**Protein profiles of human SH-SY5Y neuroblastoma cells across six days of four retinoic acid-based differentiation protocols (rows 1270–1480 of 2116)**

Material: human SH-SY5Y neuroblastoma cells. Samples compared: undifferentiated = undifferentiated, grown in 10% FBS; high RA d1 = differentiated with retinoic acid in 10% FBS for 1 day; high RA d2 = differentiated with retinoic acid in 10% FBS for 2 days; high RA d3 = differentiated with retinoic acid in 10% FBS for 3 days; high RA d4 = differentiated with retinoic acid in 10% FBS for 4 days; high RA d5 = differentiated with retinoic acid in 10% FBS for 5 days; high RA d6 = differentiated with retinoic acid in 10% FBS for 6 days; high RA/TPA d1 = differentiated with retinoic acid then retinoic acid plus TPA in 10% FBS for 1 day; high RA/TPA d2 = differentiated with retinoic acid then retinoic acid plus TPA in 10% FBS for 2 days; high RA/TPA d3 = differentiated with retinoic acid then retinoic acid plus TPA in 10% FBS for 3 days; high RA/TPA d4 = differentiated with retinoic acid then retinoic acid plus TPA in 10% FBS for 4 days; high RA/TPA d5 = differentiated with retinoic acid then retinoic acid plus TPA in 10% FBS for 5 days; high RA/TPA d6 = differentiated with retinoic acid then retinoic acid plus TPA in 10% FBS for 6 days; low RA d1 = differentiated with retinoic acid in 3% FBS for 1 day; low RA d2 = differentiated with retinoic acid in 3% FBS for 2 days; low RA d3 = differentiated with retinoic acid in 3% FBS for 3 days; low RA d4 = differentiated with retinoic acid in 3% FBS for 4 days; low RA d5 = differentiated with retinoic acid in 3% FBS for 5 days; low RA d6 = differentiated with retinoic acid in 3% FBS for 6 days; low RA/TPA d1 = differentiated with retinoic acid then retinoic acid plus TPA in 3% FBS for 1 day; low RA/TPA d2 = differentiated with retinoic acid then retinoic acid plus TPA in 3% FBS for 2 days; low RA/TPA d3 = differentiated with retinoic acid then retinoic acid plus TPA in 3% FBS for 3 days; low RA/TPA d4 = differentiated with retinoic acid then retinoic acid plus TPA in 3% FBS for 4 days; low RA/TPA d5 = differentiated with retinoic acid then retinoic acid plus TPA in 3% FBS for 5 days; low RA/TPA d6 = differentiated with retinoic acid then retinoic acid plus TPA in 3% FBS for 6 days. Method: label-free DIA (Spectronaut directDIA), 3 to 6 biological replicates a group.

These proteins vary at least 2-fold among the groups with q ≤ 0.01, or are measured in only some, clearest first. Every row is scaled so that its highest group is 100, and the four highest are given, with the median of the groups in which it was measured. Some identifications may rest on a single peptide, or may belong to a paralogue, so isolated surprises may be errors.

Gene,Protein id,Levels
UQCC3,Q6UW78,"low RA/TPA d1 (100), high RA/TPA d1 (80), low RA d1 (74), high RA d1 (69), median of 25 (54)"
TOP3A,Q13472,"high RA d6 (100), low RA d5 (78), undifferentiated (69), high RA/TPA d1 (63), median of 25 (52)"
TUBGCP4,Q9UGJ1,"high RA/TPA d5 (100), high RA d2 (79), low RA d6 (76), high RA/TPA d4 (73), median of 25 (59)"
AIF1L,Q9BQI0,"high RA d1 (100), low RA/TPA d1 (87), high RA d2 (86), low RA d1 (85), median of 25 (61)"
MTG1,Q9BT17,"low RA d6 (100), high RA d6 (71), low RA d2 (63), high RA d4 (58), median of 25 (43)"
CRTC1,Q6UUV9,"low RA/TPA d3 (100), low RA d4 (96), low RA d3 (94), low RA/TPA d4 (93), median of 25 (74)"
PLXNB2,O15031,"high RA d6 (100), high RA/TPA d6 (100), high RA d3 (82), high RA d5 (78), median of 25 (66)"
ACYP2,P14621,"low RA d6 (100), high RA d2 (85), low RA/TPA d3 (83), low RA/TPA d4 (80), median of 25 (57)"
FADS2,O95864,"low RA d1 (100), low RA d2 (82), high RA d1 (80), low RA d6 (79), median of 25 (36)"
PDK1,Q15118,"low RA d2 (100), high RA/TPA d2 (99), high RA d2 (91), high RA d3 (88), median of 25 (68)"
BPGM,P07738,"low RA/TPA d6 (100), high RA/TPA d6 (96), high RA/TPA d4 (92), low RA/TPA d3 (92), median of 25 (73)"
POGLUT2,Q6UW63,"low RA/TPA d6 (100), high RA/TPA d1 (91), low RA/TPA d1 (90), low RA/TPA d5 (88), median of 25 (76)"
ANKMY2,Q8IV38,"low RA/TPA d3 (100), low RA/TPA d6 (88), high RA/TPA d6 (81), high RA/TPA d3 (80), median of 25 (66)"
LAMP1,P11279,"high RA d6 (100), high RA d5 (94), undifferentiated (90), low RA d6 (84), median of 25 (74)"
YIF1A,O95070,"high RA d3 (100), high RA d6 (73), high RA/TPA d4 (67), high RA/TPA d6 (65), median of 25 (52)"
RETREG2,Q8NC44,"low RA d5 (100), high RA d3 (90), high RA d6 (85), low RA d3 (68), median of 22 (46)"
GPD2,P43304,"high RA d6 (100), high RA d3 (96), high RA/TPA d2 (93), low RA d2 (93), median of 25 (73)"
ATXN7L3B,Q96GX2,"high RA/TPA d1 (100), high RA/TPA d4 (97), undifferentiated (97), high RA d1 (96), median of 25 (73)"
TGS1,Q96RS0,"low RA d6 (100), high RA d1 (90), high RA d5 (78), high RA d6 (73), median of 25 (41)"
CRTAP,O75718,"high RA/TPA d6 (100), high RA/TPA d5 (95), high RA d6 (88), low RA/TPA d5 (86), median of 25 (68)"
GHDC,Q8N2G8,"high RA d6 (100), high RA d3 (85), high RA/TPA d6 (82), high RA d5 (62), median of 24 (41)"
SCD,O00767,"low RA d1 (100), low RA d6 (57), low RA d2 (55), high RA d1 (47), median of 25 (28)"
PCBP4,P57723,"low RA d2 (100), low RA/TPA d2 (95), low RA d6 (94), low RA/TPA d1 (92), median of 25 (71)"
COIL,P38432,"high RA d1 (100), low RA d1 (99), undifferentiated (97), high RA/TPA d1 (84), median of 25 (69)"
RABAC1,Q9UI14,"low RA d6 (100), high RA d5 (85), high RA d6 (81), high RA/TPA d6 (81), median of 25 (50)"
SIRT5,Q9NXA8,"low RA/TPA d6 (100), high RA/TPA d6 (92), low RA d6 (85), low RA d3 (81), median of 25 (67)"
SMARCA1,P28370,"high RA/TPA d6 (100), high RA d5 (97), low RA d6 (93), high RA d6 (93), median of 25 (60)"
AKAP1,Q92667,"high RA d1 (100), high RA d6 (100), high RA d3 (91), high RA d2 (84), median of 25 (61)"
CLDND1,A0A0R4J2F2,"high RA d6 (100), high RA d5 (86), high RA/TPA d2 (77), low RA d3 (74), median of 24 (46)"
FARP2,O94887,"high RA d1 (100), high RA d6 (100), high RA/TPA d2 (100), low RA d6 (96), median of 25 (60)"
TNS3,Q68CZ2,"low RA/TPA d6 (100), low RA d5 (94), high RA/TPA d3 (88), high RA d6 (84), median of 25 (64)"
MAP4K5,Q9Y4K4,"high RA/TPA d4 (100), high RA/TPA d6 (92), high RA/TPA d5 (81), high RA d1 (81), median of 25 (65)"
MOXD1,Q6UVY6,"high RA d6 (100), high RA d3 (75), high RA d5 (71), high RA/TPA d2 (70), median of 25 (44)"
TM9SF4,Q92544,"high RA d6 (100), low RA d5 (76), low RA d6 (75), high RA d5 (73), median of 25 (54)"
NDUFA7,O95182,"high RA d6 (100), low RA d6 (80), low RA/TPA d5 (72), high RA d4 (70), median of 25 (62)"
NDUFS4,O43181,"low RA d6 (100), high RA d6 (89), low RA d3 (73), high RA/TPA d6 (71), median of 25 (58)"
IDH3G,P51553,"high RA/TPA d6 (100), high RA d6 (100), high RA d3 (98), low RA/TPA d6 (97), median of 25 (77)"
CEP78,A0A2R8Y4C1,"low RA d6 (100), high RA d1 (95), high RA/TPA d1 (61), high RA d5 (59), median of 25 (43)"
TUBA3C/TUBA3D,P0DPH7,"low RA d5 (100), low RA/TPA d1 (75), low RA d3 (75), low RA/TPA d3 (74), median of 25 (31)"
MFN2,O95140,"high RA d6 (100), high RA d4 (87), low RA d5 (85), high RA d5 (84), median of 25 (68)"
DBT,P11182,"high RA d6 (100), high RA d4 (96), low RA/TPA d6 (93), high RA/TPA d6 (79), median of 25 (73)"
PDK3,Q15120,"high RA d6 (100), high RA d4 (93), high RA d3 (92), high RA/TPA d2 (85), median of 25 (67)"
EXD2,Q9NVH0,"high RA d3 (100), high RA d6 (78), high RA/TPA d5 (66), high RA/TPA d6 (59), median of 25 (37)"
UBE2R2,Q712K3,"undifferentiated (100), high RA/TPA d4 (96), high RA d1 (90), low RA d2 (88), median of 25 (67)"
URGCP,Q8TCY9,"high RA d1 (100), low RA d1 (74), high RA/TPA d1 (66), undifferentiated (60), median of 25 (47)"
PHIP,Q8WWQ0,"high RA/TPA d6 (100), high RA d5 (96), high RA d3 (87), high RA/TPA d4 (86), median of 25 (61)"
XPR1,Q9UBH6,"high RA d5 (100), high RA d3 (96), high RA/TPA d6 (94), high RA d6 (87), median of 23 (66)"
MAP1A,P78559,"high RA d3 (100), low RA d2 (89), high RA d2 (86), high RA/TPA d3 (82), median of 25 (57)"
TUBB4A,P04350,"low RA d3 (100), high RA/TPA d3 (99), low RA/TPA d2 (89), low RA d5 (74), median of 25 (50)"
MAN1A1,P33908,"undifferentiated (100), high RA/TPA d1 (80), low RA d1 (76), high RA/TPA d4 (74), median of 25 (66)"
GSTM2,P28161,"low RA d4 (100), low RA/TPA d3 (97), low RA/TPA d2 (86), low RA/TPA d1 (83), median of 25 (73)"
TANC1,Q9C0D5,"high RA/TPA d6 (100), high RA/TPA d5 (91), high RA/TPA d4 (84), high RA d2 (72), median of 25 (49)"
TTC27,Q6P3X3,"undifferentiated (100), high RA/TPA d4 (83), high RA d1 (82), high RA/TPA d1 (80), median of 25 (62)"
SLC3A2,P08195,"low RA d1 (100), high RA/TPA d1 (96), low RA/TPA d1 (90), high RA d3 (85), median of 25 (62)"
ATP2B1,P20020,"high RA d6 (100), high RA d3 (87), low RA d6 (84), low RA d5 (83), median of 25 (62)"
DDX20,Q9UHI6,"high RA/TPA d1 (100), undifferentiated (99), low RA/TPA d1 (90), low RA d1 (86), median of 25 (65)"
SIPA1,Q96FS4,"high RA d6 (100), low RA d5 (82), high RA/TPA d3 (80), high RA d4 (77), median of 25 (62)"
FBLIM1,Q8WUP2,"high RA/TPA d4 (100), high RA/TPA d1 (84), high RA d4 (81), low RA/TPA d2 (78), median of 25 (50)"
NBEA,Q8NFP9,"low RA d6 (100), high RA/TPA d5 (100), low RA/TPA d5 (97), low RA/TPA d4 (96), median of 25 (84)"
GUK1,Q16774,"low RA/TPA d6 (100), low RA d3 (87), high RA d3 (86), high RA d6 (83), median of 25 (74)"
DNAJA3,Q96EY1,"high RA d6 (100), high RA d5 (84), high RA d3 (75), low RA d6 (73), median of 25 (67)"
GPRIN1,Q7Z2K8,"low RA d3 (100), low RA d2 (97), high RA/TPA d2 (96), low RA d4 (96), median of 25 (88)"
ABAT,P80404,"high RA d6 (100), high RA/TPA d6 (83), high RA/TPA d5 (74), high RA d4 (74), median of 25 (61)"
ZC3H13,Q5T200,"high RA/TPA d6 (100), high RA/TPA d5 (92), high RA d5 (84), high RA d1 (81), median of 25 (64)"
TIMM8B,Q9Y5J9,"low RA/TPA d1 (100), high RA/TPA d1 (100), low RA d1 (96), high RA d1 (93), median of 25 (60)"
TMED2,Q15363,"high RA d6 (100), high RA/TPA d6 (85), high RA d3 (83), high RA d4 (81), median of 25 (61)"
SLC35F6,Q8N357,"high RA d5 (100), high RA d6 (89), low RA d6 (84), low RA d5 (78), median of 25 (60)"
STX5,Q13190,"low RA d6 (100), high RA d6 (80), high RA/TPA d6 (69), high RA d5 (68), median of 25 (52)"
CLPB,Q9H078,"high RA d6 (100), high RA/TPA d1 (91), high RA/TPA d2 (91), low RA/TPA d1 (90), median of 25 (72)"
BTF3,P20290,"undifferentiated (100), high RA/TPA d1 (96), high RA d1 (90), low RA/TPA d2 (83), median of 25 (65)"
COX8A,P10176,"high RA d6 (100), low RA/TPA d3 (99), high RA/TPA d1 (93), low RA d6 (80), median of 25 (54)"
PLPPR4,Q7Z2D5,"high RA d6 (100), low RA/TPA d6 (99), high RA/TPA d6 (85), high RA d5 (82), median of 25 (66)"
RWDD4,Q6NW29,"undifferentiated (100), low RA d1 (75), high RA d1 (74), high RA/TPA d4 (72), median of 25 (61)"
AFF4,Q9UHB7,"low RA d1 (100), high RA/TPA d4 (99), low RA d4 (97), high RA/TPA d6 (91), median of 25 (77)"
FKBP3,Q00688,"high RA/TPA d6 (100), low RA d6 (96), high RA/TPA d5 (93), high RA d3 (88), median of 25 (73)"
CACNG4,Q9UBN1,"high RA d3 (100), low RA d5 (98), high RA/TPA d1 (97), low RA/TPA d2 (93), median of 25 (72)"
ACOT8,O14734,"low RA/TPA d1 (100), high RA d6 (73), high RA/TPA d2 (72), high RA/TPA d1 (72), median of 25 (59)"
ALDH18A1,P54886,"high RA d3 (100), high RA d6 (97), high RA/TPA d2 (95), high RA d2 (94), median of 25 (75)"
DDOST,P39656,"low RA/TPA d1 (100), high RA d3 (91), low RA d1 (83), high RA/TPA d1 (81), median of 25 (56)"
ICAM1,P05362,"high RA/TPA d6 (100), high RA d5 (93), high RA d6 (84), high RA d3 (67), median of 25 (49)"
PPP1R14B,Q96C90,"high RA/TPA d3 (100), low RA d5 (95), low RA/TPA d3 (94), low RA/TPA d2 (94), median of 25 (69)"
NSUN5,Q96P11,"high RA/TPA d6 (100), low RA d6 (96), high RA d1 (95), high RA d6 (94), median of 25 (61)"
RPS6,P62753,"undifferentiated (100), high RA d1 (76), low RA/TPA d1 (75), low RA/TPA d5 (73), median of 25 (67)"
MAP1B,P46821,"high RA/TPA d6 (100), low RA d6 (86), high RA/TPA d5 (82), high RA d3 (81), median of 25 (63)"
MEIS1,O00470,"high RA d6 (100), high RA/TPA d3 (94), low RA d6 (87), low RA d4 (83), median of 25 (67)"
HERC2,O95714,"high RA d5 (100), high RA/TPA d6 (90), high RA d6 (89), low RA/TPA d5 (85), median of 25 (70)"
PLXNB1,O43157,"high RA d6 (100), high RA d5 (81), low RA d5 (80), low RA d6 (76), median of 25 (53)"
SH3BGRL3,Q9H299,"high RA/TPA d4 (100), low RA/TPA d6 (91), low RA/TPA d4 (90), low RA/TPA d5 (86), median of 25 (71)"
CEP112,Q8N8E3,"high RA/TPA d6 (100), high RA d6 (79), high RA/TPA d2 (72), low RA/TPA d6 (66), median of 22 (51)"
DDX50,Q9BQ39,"undifferentiated (100), high RA d6 (89), high RA d5 (87), high RA d1 (83), median of 25 (65)"
IMP4,Q96G21,"high RA d1 (100), high RA d5 (95), high RA/TPA d5 (94), undifferentiated (93), median of 25 (70)"
TOMM70,O94826,"high RA d3 (100), high RA d6 (57), low RA d1 (57), high RA/TPA d2 (41), median of 25 (27)"
TMA7,Q9Y2S6,"low RA/TPA d1 (100), undifferentiated (95), low RA/TPA d2 (77), high RA/TPA d1 (69), median of 25 (53)"
BDH1,Q02338,"high RA d6 (100), high RA d3 (99), low RA d6 (94), low RA d5 (92), median of 25 (76)"
NDUFAF7,Q7L592,"high RA d6 (100), high RA d3 (98), high RA/TPA d6 (95), low RA d3 (93), median of 25 (76)"
ATP1B1,P05026,"high RA d6 (100), low RA d6 (95), low RA d5 (82), high RA/TPA d2 (81), median of 25 (64)"
SCO1,O75880,"high RA d3 (100), high RA d6 (74), high RA/TPA d2 (73), high RA d4 (70), median of 25 (53)"
CHCHD2,Q9Y6H1,"high RA/TPA d5 (100), high RA d6 (97), high RA/TPA d2 (90), high RA/TPA d1 (85), median of 25 (68)"
PITHD1,Q9GZP4,"low RA d4 (100), undifferentiated (98), low RA/TPA d1 (98), high RA/TPA d1 (91), median of 25 (71)"
PIP5K1A,Q99755,"high RA d1 (100), low RA d6 (95), high RA/TPA d4 (92), high RA d6 (88), median of 25 (71)"
GDAP1,Q8TB36,"high RA d3 (100), high RA d6 (82), low RA d6 (59), low RA d2 (53), median of 25 (35)"
XKR7,Q5GH72,"high RA d6 (100), high RA d3 (96), low RA d6 (85), low RA d3 (79), median of 25 (60)"
ANKRD44,Q8N8A2,"undifferentiated (100), low RA/TPA d1 (97), low RA d2 (95), high RA/TPA d4 (95), median of 25 (80)"
SMYD5,Q6GMV2,"high RA d2 (100), low RA/TPA d1 (99), low RA/TPA d2 (96), low RA/TPA d4 (93), median of 25 (86)"
ERCC6L,Q2NKX8,"high RA d1 (100), undifferentiated (83), high RA d2 (82), low RA d2 (75), median of 25 (58)"
RAB22A,Q9UL26,"high RA/TPA d6 (100), high RA/TPA d5 (96), high RA d5 (92), high RA d6 (89), median of 25 (58)"
ATP5PB,P24539,"low RA/TPA d1 (100), low RA d1 (97), high RA/TPA d1 (83), high RA d4 (79), median of 25 (50)"
ATP5F1C,P36542,"high RA d6 (100), high RA d3 (83), high RA/TPA d6 (78), low RA d6 (76), median of 25 (58)"
RBBP9,O75884,"low RA d4 (100), low RA/TPA d1 (93), low RA/TPA d3 (92), undifferentiated (90), median of 25 (73)"
HTRA2,O43464,"high RA/TPA d6 (100), high RA d6 (90), high RA/TPA d5 (81), high RA d3 (81), median of 25 (67)"
GM2A,P17900,"high RA d6 (100), high RA/TPA d6 (89), low RA d6 (82), high RA d5 (79), median of 25 (64)"
NAP1L5,Q96NT1,"low RA/TPA d3 (100), low RA/TPA d2 (85), low RA d5 (77), low RA d4 (76), median of 25 (59)"
CCDC90B,Q9GZT6,"high RA d4 (100), high RA d6 (88), low RA/TPA d6 (77), low RA d3 (73), median of 25 (60)"
ARMCX2,Q7L311,"high RA d6 (100), low RA d3 (89), low RA d6 (86), high RA d3 (79), median of 25 (51)"
MASTL,Q96GX5,"high RA d1 (100), low RA d5 (88), low RA d6 (83), low RA d4 (72), median of 24 (52)"
FAU,P62861,"undifferentiated (100), high RA d1 (95), low RA d2 (93), low RA/TPA d1 (89), median of 25 (72)"
CALR,P27797,"high RA d6 (100), low RA/TPA d1 (95), low RA d3 (89), high RA/TPA d6 (85), median of 25 (69)"
UBE2E2,Q96LR5,"high RA d2 (100), high RA d1 (91), high RA/TPA d1 (89), low RA/TPA d3 (86), median of 25 (75)"
NEDD8-MDP1,E9PL57,"low RA/TPA d3 (100), high RA/TPA d4 (75), high RA/TPA d5 (74), high RA/TPA d3 (74), median of 25 (63)"
ERAL1,O75616,"high RA d6 (100), high RA d4 (99), high RA d1 (99), low RA d1 (89), median of 25 (71)"
RPIA,P49247,"high RA/TPA d1 (100), low RA/TPA d1 (86), undifferentiated (84), high RA d4 (83), median of 25 (59)"
REEP5,Q00765,"high RA/TPA d6 (100), high RA d3 (99), high RA d6 (97), high RA/TPA d5 (68), median of 25 (49)"
PDS5B,Q9NTI5,"high RA d6 (100), high RA d3 (100), low RA d6 (94), high RA d5 (88), median of 25 (57)"
CAMSAP3,Q9P1Y5,"high RA/TPA d6 (100), high RA d6 (87), low RA/TPA d6 (86), low RA/TPA d5 (81), median of 25 (58)"
RMI1,Q9H9A7,"high RA/TPA d1 (100), low RA/TPA d1 (93), undifferentiated (82), low RA d5 (76), median of 24 (43)"
APOOL,Q6UXV4,"high RA d6 (100), high RA d4 (87), low RA d5 (87), low RA d3 (78), median of 25 (67)"
PUS1,Q9Y606,"low RA d1 (100), high RA d3 (96), low RA/TPA d1 (90), high RA d1 (89), median of 25 (77)"
ZWILCH,Q9H900,"high RA d1 (100), high RA/TPA d1 (98), high RA/TPA d2 (98), undifferentiated (97), median of 25 (81)"
PSME3IP1,Q9GZU8,"undifferentiated (100), low RA d4 (93), low RA/TPA d5 (89), low RA/TPA d6 (88), median of 25 (76)"
LONP2,Q86WA8,"high RA d3 (100), high RA d6 (90), high RA/TPA d3 (87), high RA/TPA d2 (85), median of 25 (60)"
ZMYM3,Q14202,"low RA d6 (100), high RA d5 (92), high RA d6 (87), high RA d2 (82), median of 25 (61)"
COQ9,O75208,"high RA d4 (100), low RA d4 (95), low RA/TPA d3 (95), low RA d2 (94), median of 25 (82)"
PACSIN3,Q9UKS6,"high RA d6 (100), high RA/TPA d3 (95), low RA d3 (93), high RA d3 (91), median of 25 (75)"
FAH,P16930,"high RA/TPA d4 (100), low RA/TPA d4 (99), low RA/TPA d6 (92), high RA/TPA d5 (91), median of 25 (80)"
SBF1,A0A8I5KR05,"low RA d6 (100), high RA d6 (80), high RA d5 (77), high RA/TPA d6 (76), median of 25 (60)"
PBRM1,Q86U86,"low RA d6 (100), high RA/TPA d6 (98), high RA d6 (90), high RA d5 (89), median of 25 (60)"
NAT10,Q9H0A0,"high RA d5 (100), high RA/TPA d6 (81), high RA d6 (80), high RA d1 (72), median of 25 (59)"
CALM1/CALM2/CALM3,P0DP23,"high RA/TPA d1 (100), low RA/TPA d1 (93), high RA/TPA d3 (91), high RA d4 (89), median of 25 (81)"
SFT2D3,Q587I9,"high RA d6 (100), high RA d1 (93), low RA d3 (77), low RA d5 (67), median of 25 (50)"
SMN1,Q16637,"undifferentiated (100), low RA/TPA d1 (89), high RA d4 (88), high RA/TPA d1 (86), median of 25 (71)"
IMP3,Q9NV31,"high RA d1 (100), low RA d1 (96), high RA d5 (79), high RA/TPA d4 (75), median of 25 (58)"
GALNT7,Q86SF2,"high RA d6 (100), low RA d1 (76), high RA d1 (66), low RA d2 (65), median of 25 (43)"
ADAR,P55265,"high RA/TPA d6 (100), high RA d6 (85), high RA d5 (85), high RA/TPA d5 (83), median of 25 (59)"
PALM2AKAP2,Q9Y2D5,"high RA/TPA d1 (100), high RA d5 (96), undifferentiated (90), high RA/TPA d4 (80), median of 23 (63)"
POLD1,P28340,"high RA d1 (100), low RA d6 (95), undifferentiated (90), high RA/TPA d1 (77), median of 25 (72)"
CCNK,O75909,"high RA d1 (100), low RA/TPA d1 (98), low RA d1 (97), high RA d2 (96), median of 25 (84)"
SHC1,P29353,"high RA/TPA d6 (100), high RA/TPA d5 (72), undifferentiated (68), low RA/TPA d6 (63), median of 25 (43)"
PLOD3,O60568,"high RA/TPA d6 (100), high RA/TPA d5 (88), low RA/TPA d1 (87), low RA/TPA d6 (81), median of 25 (70)"
ITGA3,P26006,"high RA d6 (100), high RA d5 (89), high RA/TPA d2 (67), high RA d4 (65), median of 25 (46)"
GOSR1,O95249,"high RA d6 (100), high RA d5 (75), high RA d1 (70), high RA d2 (64), median of 25 (44)"
MMP9,P14780,"low RA/TPA d4 (100), high RA/TPA d4 (71), high RA/TPA d5 (56), high RA/TPA d6 (17)"
GLA,P06280,"high RA d4 (100), high RA d6 (98), low RA d6 (93), high RA/TPA d6 (91), median of 25 (78)"
TMEM106B,Q9NUM4,"high RA d6 (100), undifferentiated (81), high RA/TPA d2 (80), low RA d5 (79), median of 25 (57)"
CLCN6,P51797,"low RA d5 (100), low RA d6 (93), low RA/TPA d6 (85), high RA/TPA d6 (81), median of 25 (55)"
KIF14,Q15058,"high RA d6 (100), high RA/TPA d6 (88), low RA d6 (84), high RA/TPA d5 (84), median of 25 (58)"
TRA2A,Q13595,"low RA/TPA d1 (100), high RA/TPA d1 (88), low RA d1 (85), undifferentiated (81), median of 25 (63)"
MECP2,P51608,"high RA d4 (100), low RA/TPA d3 (84), high RA/TPA d6 (75), low RA/TPA d4 (74), median of 25 (49)"
ABR,Q12979,"high RA/TPA d5 (100), low RA/TPA d5 (99), low RA/TPA d6 (97), high RA/TPA d6 (89), median of 25 (74)"
GTF2H1,P32780,"high RA d5 (100), high RA d2 (80), high RA d6 (78), high RA/TPA d3 (76), median of 25 (61)"
PVR,P15151,"high RA d6 (100), high RA d3 (88), high RA/TPA d6 (72), low RA d5 (66), median of 25 (51)"
PLK1,P53350,"high RA/TPA d5 (100), low RA d6 (80), high RA d1 (62), high RA d5 (61), median of 20 (34)"
SETMAR,Q53H47,"undifferentiated (100), low RA d1 (82), high RA d1 (82), high RA/TPA d1 (81), median of 25 (70)"
APIP,Q96GX9,"low RA/TPA d4 (100), low RA/TPA d5 (98), low RA/TPA d2 (95), low RA/TPA d3 (92), median of 25 (77)"
MRPL51,Q4U2R6,"low RA/TPA d1 (100), high RA/TPA d2 (94), high RA d4 (84), low RA d4 (81), median of 25 (64)"
NUBPL,Q8TB37,"low RA d6 (100), low RA d3 (98), high RA d3 (96), low RA/TPA d6 (95), median of 25 (75)"
RPL19,P84098,"undifferentiated (100), low RA/TPA d1 (81), high RA/TPA d1 (81), high RA d1 (78), median of 25 (66)"
EPB41L2,O43491,"high RA/TPA d4 (100), high RA/TPA d5 (100), high RA/TPA d6 (90), high RA d5 (78), median of 21 (53)"
ZNF732/ZNF595,B4DXR9,"undifferentiated (100), low RA d1 (79), low RA d4 (78), high RA/TPA d1 (76), median of 25 (67)"
DGKA,P23743,"high RA/TPA d6 (100), high RA d6 (94), high RA/TPA d5 (90), low RA/TPA d5 (85), median of 23 (62)"
NPTN,Q9Y639,"high RA d3 (100), low RA d5 (100), high RA d6 (96), low RA/TPA d1 (86), median of 25 (67)"
MCC,P23508,"high RA d4 (100), low RA d5 (98), high RA d5 (97), low RA d4 (93), median of 25 (72)"
LIMD2,Q9BT23,"undifferentiated (100), high RA/TPA d4 (94), low RA d2 (93), low RA/TPA d4 (91), median of 25 (75)"
ARL6IP4,Q66PJ3,"undifferentiated (100), low RA/TPA d1 (100), low RA/TPA d4 (94), low RA d4 (86), median of 25 (75)"
KALRN,O60229,"low RA d5 (100), high RA/TPA d1 (89), high RA/TPA d2 (85), low RA/TPA d3 (81), median of 25 (60)"
OAT,P04181,"high RA d3 (100), high RA d6 (97), high RA d4 (92), high RA/TPA d6 (85), median of 25 (70)"
SLC25A20,O43772,"high RA d3 (100), low RA d6 (80), high RA d6 (78), low RA d5 (66), median of 25 (50)"
PPP2R1B,P30154,"high RA/TPA d1 (100), low RA/TPA d4 (87), high RA/TPA d4 (84), undifferentiated (83), median of 25 (64)"
MTDH,Q86UE4,"high RA d6 (100), high RA d3 (90), low RA d2 (85), high RA/TPA d5 (85), median of 25 (62)"
EIF5A,P63241,"undifferentiated (100), high RA d2 (81), high RA/TPA d1 (81), high RA d1 (79), median of 25 (66)"
ARMC10,Q8N2F6,"high RA d3 (100), high RA d6 (67), high RA d5 (52), low RA d6 (50), median of 25 (33)"
CD99L2,Q8TCZ2,"low RA d6 (100), high RA d6 (100), low RA d3 (92), high RA d5 (91), median of 24 (45)"
YIPF6,Q96EC8,"high RA/TPA d6 (100), high RA d5 (94), high RA/TPA d5 (93), high RA/TPA d4 (93), median of 25 (68)"
RPL17,P18621,"undifferentiated (100), low RA/TPA d1 (91), low RA d3 (83), low RA/TPA d2 (82), median of 25 (70)"
TTK,P33981,"high RA d1 (100), high RA/TPA d5 (85), low RA/TPA d4 (78), low RA d6 (67), median of 25 (51)"
SMC1A,Q14683,"low RA d6 (100), high RA/TPA d6 (94), high RA d6 (92), high RA/TPA d5 (90), median of 25 (67)"
NOVA1,P51513,"low RA/TPA d4 (100), low RA/TPA d5 (96), low RA/TPA d6 (95), high RA/TPA d5 (90), median of 25 (64)"
NUP153,P49790,"high RA/TPA d6 (100), high RA/TPA d5 (94), high RA d5 (93), low RA d6 (85), median of 25 (61)"
ATE1,A0A8I5KS65,"low RA d5 (100), high RA/TPA d6 (88), low RA d6 (79), low RA/TPA d5 (79), median of 25 (66)"
ABCD1,P33897,"high RA d6 (100), high RA d3 (99), high RA d2 (90), low RA d2 (89), median of 25 (66)"
MDN1,Q9NU22,"high RA/TPA d5 (100), high RA d6 (98), low RA d6 (94), high RA/TPA d6 (94), median of 25 (63)"
SLC12A2,P55011,"high RA d1 (100), low RA/TPA d1 (87), low RA d2 (85), low RA d1 (85), median of 25 (74)"
NCLN,Q969V3,"low RA/TPA d1 (100), low RA d1 (96), high RA d3 (94), high RA/TPA d1 (85), median of 25 (66)"
CTSL,P07711,"high RA d6 (100), high RA/TPA d6 (97), low RA/TPA d5 (94), low RA/TPA d6 (88), median of 25 (64)"
FN3KRP,Q9HA64,"low RA d4 (100), low RA d6 (98), low RA/TPA d6 (95), low RA d5 (94), median of 25 (77)"
ATP9A,O75110,"low RA d6 (100), high RA/TPA d4 (88), low RA d2 (86), high RA d6 (83), median of 25 (61)"
OARD1,Q9Y530,"high RA/TPA d4 (100), high RA/TPA d3 (96), low RA d3 (95), low RA/TPA d3 (95), median of 25 (74)"
CERT1,Q9Y5P4,"high RA/TPA d6 (100), low RA/TPA d5 (91), high RA/TPA d4 (85), low RA/TPA d6 (85), median of 25 (67)"
COQ5,Q5HYK3,"low RA d1 (100), low RA/TPA d1 (92), high RA d1 (88), high RA d4 (86), median of 25 (60)"
COL4A2,P08572,"high RA d6 (100), high RA d3 (80), high RA/TPA d6 (77), high RA/TPA d2 (64), median of 25 (48)"
MLYCD,O95822,"low RA/TPA d1 (100), high RA d6 (94), high RA/TPA d2 (91), high RA d4 (90), median of 25 (84)"
SDR39U1,Q9NRG7,"low RA d4 (100), high RA d4 (97), high RA d6 (95), low RA d5 (94), median of 25 (80)"
VDAC1,P21796,"high RA d3 (100), low RA d1 (79), high RA/TPA d1 (77), high RA/TPA d2 (75), median of 25 (48)"
ABCD3,P28288,"high RA d3 (100), low RA d2 (84), high RA d2 (80), high RA d1 (78), median of 25 (59)"
CNPY4,Q8N129,"high RA/TPA d6 (100), high RA d6 (93), high RA/TPA d5 (93), low RA/TPA d6 (92), median of 25 (71)"
IARS2,Q9NSE4,"high RA d6 (100), high RA/TPA d6 (93), high RA d4 (85), high RA d3 (78), median of 25 (65)"
HDHD2,Q9H0R4,"low RA d4 (100), low RA/TPA d3 (96), high RA/TPA d4 (89), low RA/TPA d2 (86), median of 25 (76)"
CBR4,Q8N4T8,"low RA/TPA d6 (100), low RA d6 (98), high RA d6 (96), high RA/TPA d6 (88), median of 25 (64)"
SUPT3H,O75486,"low RA/TPA d2 (100), low RA d5 (99), high RA/TPA d3 (95), high RA/TPA d2 (90), median of 9 (76)"
OPA1,O60313,"high RA d6 (100), high RA/TPA d2 (83), low RA d2 (81), low RA d6 (80), median of 25 (68)"
SEZ6L,Q9BYH1,"high RA/TPA d6 (100), high RA d4 (99), high RA d6 (97), low RA d6 (90), median of 25 (74)"
SUPV3L1,Q8IYB8,"high RA d6 (100), high RA d3 (95), low RA d2 (92), high RA/TPA d6 (90), median of 25 (76)"